== Mouse hippocampus proteome in 5XFAD and wild-type mice at 5 and 10 months ==

Whole hippocampi were taken from 5XFAD transgenic mice and age-matched wild-type controls at 5 and 10 months of age. 5XFAD mice overexpress human APP and PSEN1 carrying five familial Alzheimer's disease mutations in neurons and accumulate amyloid-beta plaques rapidly. Only a few small hippocampal plaques are present at 5 months, while at 10 months plaques are larger and more numerous. Comparing the two ages in both genotypes separates amyloid-driven changes from normal ageing.

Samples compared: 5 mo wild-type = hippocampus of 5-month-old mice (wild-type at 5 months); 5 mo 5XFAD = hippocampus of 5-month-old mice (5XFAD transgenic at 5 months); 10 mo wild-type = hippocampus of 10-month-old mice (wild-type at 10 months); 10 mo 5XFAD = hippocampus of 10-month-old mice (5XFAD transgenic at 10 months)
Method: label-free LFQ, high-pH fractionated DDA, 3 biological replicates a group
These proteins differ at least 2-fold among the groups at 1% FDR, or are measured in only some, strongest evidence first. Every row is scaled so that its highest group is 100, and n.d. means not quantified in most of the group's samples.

gene,protein name,5 mo wild-type,5 mo 5XFAD,10 mo wild-type,10 mo 5XFAD
Vtn,Vitronectin,16,40,4,100
Capg,Macrophage-capping protein,3,39,18,100
Clu,Clusterin,17,74,10,100
Itgb2,Integrin beta-2,25,52,5,100
Gusb,Beta-glucuronidase,4,27,7,100
Apoe,Apolipoprotein E,17,61,10,100
Lynx1,Ly-6/neurotoxin-like protein 1,22,20,100,10
C4b,Complement C4-B,4,43,17,100
Cox7a2,"Cytochrome c oxidase subunit 7A2, mitochondrial",16,12,100,21
Pml,Protein PML,84,86,8,100
Grn,Progranulin,7,28,100,60
Nckap1l,Nck-associated protein 1-like,61,70,10,100
Mtres1,Mitochondrial transcription rescue factor 1,91,100,19,79
Col4a1,Collagen alpha-1(IV) chain,24,29,100,22
Basp1,Brain acid soluble protein 1,100,93,24,80
Htra1,Serine protease HTRA1,25,83,39,100
Itgam,Integrin alpha-M,31,55,19,100
Serinc1,Serine incorporator 1,20,100,89,100
S100b,Protein S100-B,66,78,22,100
Os9,Protein OS-9,100,80,23,82
Spock2,Testican-2,34,84,29,100
C1qb,Complement C1q subcomponent subunit B,25,59,34,100
Marcks,Myristoylated alanine-rich C-kinase substrate,100,70,31,89
Fermt3,Fermitin family homolog 3,69,91,24,100
Nucks1,Nuclear ubiquitous casein and cyclin-dependent kinase substrate 1,95,100,28,94
Brd1,Bromodomain-containing protein 1,84,100,n.d.,30
Hexb,Beta-hexosaminidase subunit beta,31,59,38,100
Agpat1,1-acyl-sn-glycerol-3-phosphate acyltransferase alpha,100,93,32,98
Itm2b,Integral membrane protein 2B,39,100,38,90
Anxa3,Annexin A3,37,59,28,100
Prom1,Prom1 protein,63,100,36,27
Rnf126,E3 ubiquitin-protein ligase RNF126,80,100,32,85
Itm2c,Integral membrane protein 2C,36,85,36,100
Hexa,Beta-hexosaminidase subunit alpha,36,70,44,100
Pdzd8,PDZ domain-containing protein 8,74,77,34,100
Vma22,Vacuolar ATPase assembly protein VMA22,95,100,30,92
Arhgdia,Rho GDP-dissociation inhibitor 1,100,93,46,96
Lgmn,Legumain,61,69,30,100
Gap43,Neuromodulin,100,58,31,72
Pelp1,"Proline-, glutamic acid- and leucine-rich protein 1",34,61,100,80
C1qc,Complement C1q subcomponent subunit C,32,77,56,100
Col4a2,Collagen alpha-2(IV) chain,45,39,100,37
Hmgn2,Non-histone chromosomal protein HMG-17,100,94,34,93
Rpl37a,Large ribosomal subunit protein eL43,37,50,100,87
Suclg1,"Succinate--CoA ligase [ADP/GDP-forming] subunit alpha, mitochondrial",48,52,100,53
Ly6h,Lymphocyte antigen 6H,42,37,100,51
Map4k4,non-specific serine/threonine protein kinase,72,86,100,41
Gnb5,Guanine nucleotide-binding protein subunit beta-5,69,39,100,85
Rhob,Rho-related GTP-binding protein RhoB,56,54,100,42
Ctsd,Cathepsin D,45,75,69,100
Calu,Calumenin,73,85,45,100
Cst3,Cystatin-C,42,73,62,100
Hdac1,Histone deacetylase 1,55,57,100,48
Clic1,Chloride intracellular channel protein 1,52,77,43,100
Anxa5,Annexin A5,65,83,45,100
Ctsb,Cathepsin B,48,67,100,83
Lamtor1,Ragulator complex protein LAMTOR1,65,90,48,100
Txnl1,Thioredoxin-like protein 1,87,80,49,100
Fdps,Farnesyl pyrophosphate synthase,56,86,48,100
Ndrg1,Protein NDRG1,47,57,100,66
Fxyd6,FXYD domain-containing ion transport regulator 6,100,77,48,93

The proteins that peak in 10-month 5XFAD hippocampus are largely microglial and plaque-associated: complement components C4b and C1qb, the integrins Itgb2 and Itgam, lysosomal Hexb and Gusb, and Apoe, Clu, Cst3 and Capg. These are already raised at 5 months, but less than at 10 months, in line with the lighter plaque load at that age. A few proteins, such as Basp1, Marcks and Os9, are lowest in 10-month wild-type mice, a pattern the transgene does not explain.